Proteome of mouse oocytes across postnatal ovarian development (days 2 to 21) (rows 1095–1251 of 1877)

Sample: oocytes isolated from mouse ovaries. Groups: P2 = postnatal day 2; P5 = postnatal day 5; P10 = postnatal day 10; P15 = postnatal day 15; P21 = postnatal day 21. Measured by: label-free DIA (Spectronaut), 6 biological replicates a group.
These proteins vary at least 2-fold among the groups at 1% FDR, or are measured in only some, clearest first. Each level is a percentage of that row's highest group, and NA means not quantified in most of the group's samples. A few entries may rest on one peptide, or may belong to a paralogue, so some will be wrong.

- Cpt2 – Carnitine O-palmitoyltransferase 2, mitochondrial: P2 = 61, P5 = 46, P10 = 44, P15 = 71, P21 = 100
- Gltp – Glycolipid transfer protein: P2 = 64, P5 = 30, P10 = 30, P15 = 56, P21 = 100
- Eif4a3 – Eukaryotic initiation factor 4A-III: P2 = 100, P5 = 58, P10 = 48, P15 = 38, P21 = 41
- Fam91a1 – Protein FAM91A1: P2 = 100, P5 = 59, P10 = 45, P15 = 36, P21 = 36
- Ctnnbl1 – Beta-catenin-like protein 1: P2 = 100, P5 = 48, P10 = 39, P15 = 22, P21 = 22
- Kars1 – Lysine--tRNA ligase: P2 = 100, P5 = 57, P10 = 46, P15 = 41, P21 = 40
- Esrp2 – Epithelial splicing regulatory protein 2: P2 = 22, P5 = 56, P10 = 64, P15 = 79, P21 = 100
- Ppp2r1a – Serine/threonine-protein phosphatase 2A 65 kDa regulatory subunit A alpha isoform: P2 = 46, P5 = 73, P10 = 81, P15 = 100, P21 = 100
- Capzb – F-actin-capping protein subunit beta: P2 = 43, P5 = 43, P10 = 54, P15 = 99, P21 = 100
- Naa15 – N-alpha-acetyltransferase 15, NatA auxiliary subunit: P2 = 100, P5 = 88, P10 = 80, P15 = 40, P21 = 40
- Tdrkh – Tudor and KH domain-containing protein: P2 = 39, P5 = 49, P10 = 62, P15 = 82, P21 = 100
- Acadvl – Very long-chain specific acyl-CoA dehydrogenase, mitochondrial: P2 = 100, P5 = 37, P10 = 32, P15 = 46, P21 = 43
- Ptp4a2 – Protein tyrosine phosphatase type IVA 2: P2 = 62, P5 = 28, P10 = 25, P15 = 100, P21 = 86
- Usp48 – Ubiquitinyl hydrolase 1: P2 = 100, P5 = 78, P10 = 58, P15 = 39, P21 = 42
- Prkar2b – cAMP-dependent protein kinase type II-beta regulatory subunit: P2 = 100, P5 = 67, P10 = 55, P15 = 43, P21 = 34
- Skic2 – Superkiller complex protein 2: P2 = 36, P5 = 74, P10 = 100, P15 = 68, P21 = 49
- Pole3 – DNA polymerase epsilon subunit 3: P2 = 50, P5 = 28, P10 = 16, P15 = 45, P21 = 100
- Tpm2 – Tropomyosin beta chain: P2 = 30, P5 = 30, P10 = 43, P15 = 74, P21 = 100
- Strn3 – Striatin-3: P2 = 22, P5 = 78, P10 = 100, P15 = 51, P21 = 26
- Acad9 – Complex I assembly factor ACAD9, mitochondrial: P2 = 100, P5 = 50, P10 = 41, P15 = 40, P21 = 40
- Elmo2 – Engulfment and cell motility protein 2: P2 = 29, P5 = 73, P10 = 100, P15 = 46, P21 = 37
- Tom1 – Target of Myb1 membrane trafficking protein: P2 = 100, P5 = 61, P10 = 63, P15 = 28, P21 = 23
- Lrrc40 – Leucine-rich repeat-containing protein 40: P2 = 100, P5 = 77, P10 = 75, P15 = 47, P21 = 36
- Etfdh – Electron transfer flavoprotein-ubiquinone oxidoreductase, mitochondrial: P2 = 100, P5 = 59, P10 = 44, P15 = 39, P21 = 30
- Naxd – ATP-dependent (S)-NAD(P)H-hydrate dehydratase: P2 = 35, P5 = 47, P10 = 66, P15 = 93, P21 = 100
- Sfxn5 – Sideroflexin-5: P2 = 24, P5 = 38, P10 = 39, P15 = 100, P21 = 89
- Cpne1 – Copine-1: P2 = 100, P5 = 62, P10 = 54, P15 = 24, P21 = 24
- Fdps – Farnesyl pyrophosphate synthase: P2 = 26, P5 = 99, P10 = 100, P15 = 71, P21 = 55
- Retreg3 – Reticulophagy regulator 3: P2 = 29, P5 = 73, P10 = 69, P15 = 100, P21 = 95
- Haus5 – HAUS augmin-like complex subunit 5: P2 = 36, P5 = 60, P10 = 60, P15 = 82, P21 = 100
- Atp6v0d1 – V-type proton ATPase subunit d 1: P2 = 47, P5 = 44, P10 = 40, P15 = 66, P21 = 100
- Tigar – Fructose-2,6-bisphosphatase TIGAR: P2 = 38, P5 = 80, P10 = 96, P15 = 84, P21 = 100
- Pikfyve – 1-phosphatidylinositol 3-phosphate 5-kinase: P2 = 31, P5 = 63, P10 = 78, P15 = 100, P21 = 74
- Tbcc – Tubulin-specific chaperone C: P2 = 53, P5 = 30, P10 = 35, P15 = 67, P21 = 100
- Nap1l4 – Nucleosome assembly protein 1-like 4: P2 = 42, P5 = 68, P10 = 79, P15 = 94, P21 = 100
- Eftud2 – 116 kDa U5 small nuclear ribonucleoprotein component: P2 = 100, P5 = 66, P10 = 60, P15 = 50, P21 = 47
- Tdrd9 – ATP-dependent RNA helicase TDRD9: P2 = 54, P5 = 73, P10 = 100, P15 = 30, P21 = 32
- Mrps34 – Small ribosomal subunit protein mS34: P2 = 100, P5 = 61, P10 = 61, P15 = 32, P21 = 28
- Dicer1 – Endoribonuclease Dicer: P2 = 93, P5 = 100, P10 = 93, P15 = 61, P21 = 42
- Rpap3 – RNA polymerase II-associated protein 3: P2 = 73, P5 = 100, P10 = 97, P15 = 45, P21 = 37
- Sdha – Succinate dehydrogenase [ubiquinone] flavoprotein subunit, mitochondrial: P2 = 100, P5 = 48, P10 = 41, P15 = 43, P21 = 48
- Pgrmc2 – Membrane-associated progesterone receptor component 2: P2 = 35, P5 = 39, P10 = 46, P15 = 73, P21 = 100
- Eif4h – Eukaryotic translation initiation factor 4H: P2 = 42, P5 = 80, P10 = 93, P15 = 100, P21 = 95
- Wasl – Actin nucleation-promoting factor WASL: P2 = 43, P5 = 63, P10 = 75, P15 = 100, P21 = 86
- Slc12a7 – Solute carrier family 12 member 7: P2 = 30, P5 = 38, P10 = 38, P15 = 77, P21 = 100
- Grb10 – Growth factor receptor-bound protein 10: P2 = 11, P5 = 100, P10 = 83, P15 = 57, P21 = 69
- Xrcc5 – X-ray repair cross-complementing protein 5: P2 = 100, P5 = 50, P10 = 54, P15 = 42, P21 = 49
- Npc1 – NPC intracellular cholesterol transporter 1: P2 = 49, P5 = 30, P10 = 34, P15 = 94, P21 = 100
- Inppl1 – Phosphatidylinositol 3,4,5-trisphosphate 5-phosphatase 2: P2 = 33, P5 = 100, P10 = 85, P15 = 57, P21 = 51
- Map4 – Microtubule-associated protein 4: P2 = 45, P5 = 79, P10 = 85, P15 = 100, P21 = 98
- Lpcat1 – Lysophosphatidylcholine acyltransferase 1: P2 = 35, P5 = 71, P10 = 77, P15 = 97, P21 = 100
- Eif4g1 – Eukaryotic translation initiation factor 4 gamma 1: P2 = 45, P5 = 60, P10 = 69, P15 = 91, P21 = 100
- Atp6v1c1 – V-type proton ATPase subunit C 1: P2 = 43, P5 = 57, P10 = 54, P15 = 80, P21 = 100
- Pex3 – Peroxisomal biogenesis factor 3: P2 = 28, P5 = 50, P10 = 64, P15 = 100, P21 = 94
- Echs1 – Enoyl-CoA hydratase, mitochondrial: P2 = 43, P5 = 59, P10 = 70, P15 = 96, P21 = 100
- Ufl1 – E3 UFM1-protein ligase 1: P2 = 100, P5 = 75, P10 = 72, P15 = 41, P21 = 32
- Wdr91 – WD repeat-containing protein 91: P2 = 100, P5 = 84, P10 = 57, P15 = 13, P21 = 21
- Ubr3 – E3 ubiquitin-protein ligase UBR3: P2 = 41, P5 = 80, P10 = 100, P15 = 93, P21 = 86
- Gcn1 – Stalled ribosome sensor GCN1: P2 = 95, P5 = 89, P10 = 100, P15 = 52, P21 = 45
- Mcm2 – DNA replication licensing factor MCM2: P2 = 100, P5 = 62, P10 = 55, P15 = 40, P21 = 28
- Pip4k2c – Phosphatidylinositol 5-phosphate 4-kinase type-2 gamma: P2 = 35, P5 = 47, P10 = 38, P15 = 56, P21 = 100
- Glmp – Glycosylated lysosomal membrane protein: P2 = 100, P5 = 36, P10 = 19, P15 = 42, P21 = 5
- Igf1r – Insulin-like growth factor 1 receptor: P2 = 46, P5 = 23, P10 = 37, P15 = 100, P21 = 68
- Abcd1 – ATP-binding cassette sub-family D member 1: P2 = 32, P5 = 99, P10 = 100, P15 = 95, P21 = 70
- Vapa – Vesicle-associated membrane protein-associated protein A: P2 = 47, P5 = 76, P10 = 100, P15 = 98, P21 = 97
- Yipf6 – Protein YIPF6: P2 = 30, P5 = 39, P10 = 42, P15 = 100, P21 = 87
- Pex6 – Peroxisomal ATPase PEX6: P2 = 30, P5 = 69, P10 = 81, P15 = 100, P21 = 88
- Dhrs7b – Dehydrogenase/reductase SDR family member 7B: P2 = 100, P5 = 68, P10 = 40, P15 = 28, P21 = 14
- Amdhd2 – N-acetylglucosamine-6-phosphate deacetylase: P2 = 100, P5 = 50, P10 = 41, P15 = 32, P21 = 50
- Lhpp – Phospholysine phosphohistidine inorganic pyrophosphate phosphatase: P2 = 19, P5 = 59, P10 = 83, P15 = 100, P21 = 100
- Nfs1 – Cysteine desulfurase: P2 = 62, P5 = 40, P10 = 43, P15 = 93, P21 = 100
- Myo1c – Unconventional myosin-Ic: P2 = 39, P5 = 22, P10 = 35, P15 = 100, P21 = 75
- Hook1 – Protein Hook homolog 1: P2 = 37, P5 = 59, P10 = 83, P15 = 99, P21 = 100
- Trim32 – E3 ubiquitin-protein ligase TRIM32: P2 = 26, P5 = 79, P10 = 76, P15 = 100, P21 = 88
- Hmgcs1 – Hydroxymethylglutaryl-CoA synthase, cytoplasmic: P2 = 33, P5 = 100, P10 = 65, P15 = 45, P21 = 30
- Phpt1 – 14 kDa phosphohistidine phosphatase: P2 = 40, P5 = 49, P10 = 60, P15 = 85, P21 = 100
- Dera – Deoxyribose-phosphate aldolase: P2 = 100, P5 = 64, P10 = 51, P15 = 46, P21 = 21
- Vps4a – Vacuolar protein sorting-associated protein 4A: P2 = 44, P5 = 39, P10 = 51, P15 = 90, P21 = 100
- Hykk – Hydroxylysine kinase: P2 = 100, P5 = 29, P10 = 26, P15 = 24, P21 = 18
- Ap2b1 – AP-2 complex subunit beta: P2 = 49, P5 = 56, P10 = 63, P15 = 96, P21 = 100
- Angel1 – Protein angel homolog 1: P2 = 64, P5 = 95, P10 = 100, P15 = 20, P21 = 12
- Prxl2b – Prostamide/prostaglandin F synthase: P2 = 69, P5 = 100, P10 = 88, P15 = 29, P21 = 48
- Map7 – Ensconsin: P2 = 40, P5 = 94, P10 = 100, P15 = 48, P21 = 34
- Arl6ip1 – ADP-ribosylation factor-like protein 6-interacting protein 1: P2 = 39, P5 = 55, P10 = 83, P15 = 100, P21 = 87
- Gmfb – Glia maturation factor beta: P2 = 100, P5 = 46, P10 = 34, P15 = 55, P21 = 56
- Ubxn4 – UBX domain-containing protein 4: P2 = 41, P5 = 55, P10 = 75, P15 = 100, P21 = 98
- Pcnp – PEST proteolytic signal-containing nuclear protein: P2 = 100, P5 = 88, P10 = 74, P15 = 45, P21 = 42
- Sall4 – Sal-like protein 4: P2 = 14, P5 = 77, P10 = 100, P15 = 34, P21 = 25
- Fech – Ferrochelatase, mitochondrial: P2 = 100, P5 = 89, P10 = 87, P15 = 33, P21 = 33
- Lgals1 – Galectin-1: P2 = 52, P5 = 12, P10 = 11, P15 = 31, P21 = 100
- Sdhb – Succinate dehydrogenase [ubiquinone] iron-sulfur subunit, mitochondrial: P2 = 100, P5 = 44, P10 = 40, P15 = 49, P21 = 51
- Arcn1 – Coatomer subunit delta: P2 = 48, P5 = 75, P10 = 81, P15 = 97, P21 = 100
- Tln1 – Talin-1: P2 = 37, P5 = 55, P10 = 64, P15 = 100, P21 = 84
- Armc10 – Armadillo repeat-containing protein 10: P2 = 68, P5 = 40, P10 = 38, P15 = 80, P21 = 100
- Nck1 – SH2/SH3 adapter protein Nck1: P2 = 35, P5 = 66, P10 = 98, P15 = 100, P21 = 79
- Erlec1 – Endoplasmic reticulum lectin 1: P2 = 43, P5 = 56, P10 = 55, P15 = 98, P21 = 100
- Ndufa12 – NADH dehydrogenase [ubiquinone] 1 alpha subcomplex subunit 12: P2 = 100, P5 = 77, P10 = 59, P15 = 46, P21 = 46
- Coro1c – Coronin-1C: P2 = 43, P5 = 53, P10 = 69, P15 = 100, P21 = 89
- H3-5/H3c1/H3c2/… – Histone H3.3C: P2 = 100, P5 = 21, P10 = 15, P15 = 19, P21 = 18
- Lsm4 – U6 snRNA-associated Sm-like protein LSm4: P2 = 45, P5 = 77, P10 = 100, P15 = 91, P21 = 100
- Ppm1h – Protein phosphatase 1H: P2 = 42, P5 = 88, P10 = 77, P15 = 100, P21 = 97
- Brox – BRO1 domain-containing protein BROX: P2 = 33, P5 = 100, P10 = 92, P15 = 74, P21 = 69
- Cops7b – COP9 signalosome complex subunit 7b: P2 = 100, P5 = 40, P10 = 30, P15 = 27, P21 = 27
- Clpx – ATP-dependent clpX-like chaperone, mitochondrial: P2 = 100, P5 = 63, P10 = 54, P15 = 31, P21 = 27
- Slc35a4 – Probable UDP-sugar transporter protein SLC35A4: P2 = 40, P5 = 32, P10 = 32, P15 = 77, P21 = 100
- Clpp – ATP-dependent Clp protease proteolytic subunit, mitochondrial: P2 = 100, P5 = 58, P10 = 40, P15 = 38, P21 = 35
- Thoc2 – THO complex subunit 2: P2 = 14, P5 = 19, P10 = 30, P15 = 100, P21 = 46
- Tcl1a – T-cell leukemia/lymphoma protein 1A: P2 = 42, P5 = 26, P10 = 39, P15 = 100, P21 = 68
- Chaf1b – Chromatin assembly factor 1 subunit B: P2 = 52, P5 = 100, P10 = 79, P15 = 42, P21 = 39
- Hgs – Hepatocyte growth factor-regulated tyrosine kinase substrate: P2 = 77, P5 = 97, P10 = 100, P15 = 44, P21 = 50
- Clpb – Mitochondrial disaggregase: P2 = 44, P5 = 67, P10 = 71, P15 = 100, P21 = 91
- Atp6v1a – V-type proton ATPase catalytic subunit A: P2 = 70, P5 = 58, P10 = 50, P15 = 95, P21 = 100
- Prdx4 – Peroxiredoxin-4: P2 = 100, P5 = 54, P10 = 38, P15 = 43, P21 = 39
- Vps39 – Vam6/Vps39-like protein: P2 = 33, P5 = 47, P10 = 47, P15 = 82, P21 = 100
- Ndufs6 – NADH dehydrogenase [ubiquinone] iron-sulfur protein 6, mitochondrial: P2 = 100, P5 = 84, P10 = 68, P15 = 51, P21 = 45
- Apool – MICOS complex subunit Mic27: P2 = 100, P5 = 46, P10 = 45, P15 = 54, P21 = 58
- Golgb1 – Golgi autoantigen, golgin subfamily b, macrogolgin 1: P2 = 36, P5 = 40, P10 = 43, P15 = 73, P21 = 100
- Wdr7 – WD repeat-containing protein 7: P2 = 88, P5 = 100, P10 = 82, P15 = 40, P21 = 40
- Maea – E3 ubiquitin-protein transferase MAEA: P2 = 45, P5 = 98, P10 = 100, P15 = 54, P21 = 47
- Ofd1 – Centriole and centriolar satellite protein OFD1: P2 = 95, P5 = 89, P10 = 100, P15 = 39, P21 = 38
- Ap1b1 – AP-1 complex subunit beta-1: P2 = 43, P5 = 57, P10 = 59, P15 = 94, P21 = 100
- Rad51 – DNA repair protein RAD51 homolog 1: P2 = 33, P5 = 58, P10 = 65, P15 = 96, P21 = 100
- Celf2 – CUGBP Elav-like family member 2: P2 = 100, P5 = 94, P10 = 85, P15 = 56, P21 = 35
- Vta1 – Vacuolar protein sorting-associated protein VTA1 homolog: P2 = 94, P5 = 51, P10 = 42, P15 = 74, P21 = 100
- Grsf1 – G-rich sequence factor 1: P2 = 100, P5 = 82, P10 = 48, P15 = 42, P21 = 34
- Sfr1 – Swi5-dependent recombination DNA repair protein 1 homolog: P2 = 51, P5 = 52, P10 = 42, P15 = 81, P21 = 100
- Caprin2 – Caprin-2: P2 = 46, P5 = 62, P10 = 99, P15 = 100, P21 = 84
- Uso1 – General vesicular transport factor p115: P2 = 45, P5 = 65, P10 = 73, P15 = 89, P21 = 100
- Amacr – Alpha-methylacyl-CoA racemase: P2 = 37, P5 = 78, P10 = 90, P15 = 100, P21 = 93
- Hook3 – Protein Hook homolog 3: P2 = 100, P5 = 87, P10 = 82, P15 = 46, P21 = 42
- Tbc1d10a – TBC1 domain family member 10A: P2 = 34, P5 = 40, P10 = 43, P15 = 82, P21 = 100
- Dbndd1 – Dysbindin domain-containing protein 1: P2 = 28, P5 = 75, P10 = 100, P15 = 62, P21 = 57
- Agr3 – Anterior gradient protein 3: P2 = 30, P5 = 31, P10 = 46, P15 = 86, P21 = 100
- Btaf1 – B-TFIID TATA-box-binding protein-associated factor 1: P2 = 61, P5 = 81, P10 = 100, P15 = 56, P21 = 38
- Pik3c3 – Phosphatidylinositol 3-kinase catalytic subunit type 3: P2 = 43, P5 = 46, P10 = 55, P15 = 100, P21 = 96
- Syap1 – Synapse-associated protein 1: P2 = 100, P5 = 90, P10 = 83, P15 = 62, P21 = 35
- Oxsr1 – Serine/threonine-protein kinase OSR1: P2 = 100, P5 = 50, P10 = 44, P15 = 40, P21 = 38
- Septin11 – Septin-11: P2 = 35, P5 = 46, P10 = 43, P15 = 84, P21 = 100
- Tma7 – Translation machinery-associated protein 7: P2 = 64, P5 = 32, P10 = 31, P15 = 98, P21 = 100
- Bles03 – UPF0696 protein C11orf68 homolog: P2 = 100, P5 = 100, P10 = 74, P15 = 59, P21 = 28
- Tfam – Transcription factor A, mitochondrial: P2 = 42, P5 = 54, P10 = 68, P15 = 89, P21 = 100
- Plin3 – Perilipin-3: P2 = 41, P5 = 89, P10 = 100, P15 = 100, P21 = 81
- Emc1 – ER membrane protein complex subunit 1: P2 = 100, P5 = 58, P10 = 40, P15 = 17, P21 = 9
- Syncrip – Heterogeneous nuclear ribonucleoprotein Q: P2 = 65, P5 = 73, P10 = 100, P15 = 55, P21 = 43
- Atxn2 – Ataxin-2: P2 = 75, P5 = 100, P10 = 73, P15 = 18, P21 = 15
- Slc25a20 – Mitochondrial carnitine/acylcarnitine carrier protein: P2 = 100, P5 = 50, P10 = 42, P15 = 47, P21 = 52
- Pabpc1 – Polyadenylate-binding protein 1: P2 = 98, P5 = 100, P10 = 98, P15 = 49, P21 = 54
- Gripap1 – GRIP1-associated protein 1: P2 = 35, P5 = 89, P10 = 100, P15 = 69, P21 = 61
- Txlna – Alpha-taxilin: P2 = 100, P5 = 100, P10 = 91, P15 = 42, P21 = 43
- Ndufs2 – NADH dehydrogenase [ubiquinone] iron-sulfur protein 2, mitochondrial: P2 = 100, P5 = 76, P10 = 61, P15 = 46, P21 = 40
- Pals2 – Protein PALS2: P2 = 100, P5 = 77, P10 = 66, P15 = 46, P21 = 38
- Ndufv1 – NADH dehydrogenase [ubiquinone] flavoprotein 1, mitochondrial: P2 = 100, P5 = 81, P10 = 66, P15 = 48, P21 = 46
- Prpf40a – Pre-mRNA-processing factor 40 homolog A: P2 = 100, P5 = 67, P10 = 64, P15 = 33, P21 = 11
- Spg7 – Mitochondrial inner membrane m-AAA protease component paraplegin: P2 = 38, P5 = 45, P10 = 46, P15 = 100, P21 = 98
- Ppme1 – Protein phosphatase methylesterase 1: P2 = 56, P5 = 38, P10 = 47, P15 = 78, P21 = 100
- Cnnm4 – Metal transporter CNNM4: P2 = 100, P5 = 36, P10 = 42, P15 = 49, P21 = 46
- Dohh – Deoxyhypusine hydroxylase: P2 = 100, P5 = 76, P10 = 83, P15 = 39, P21 = 33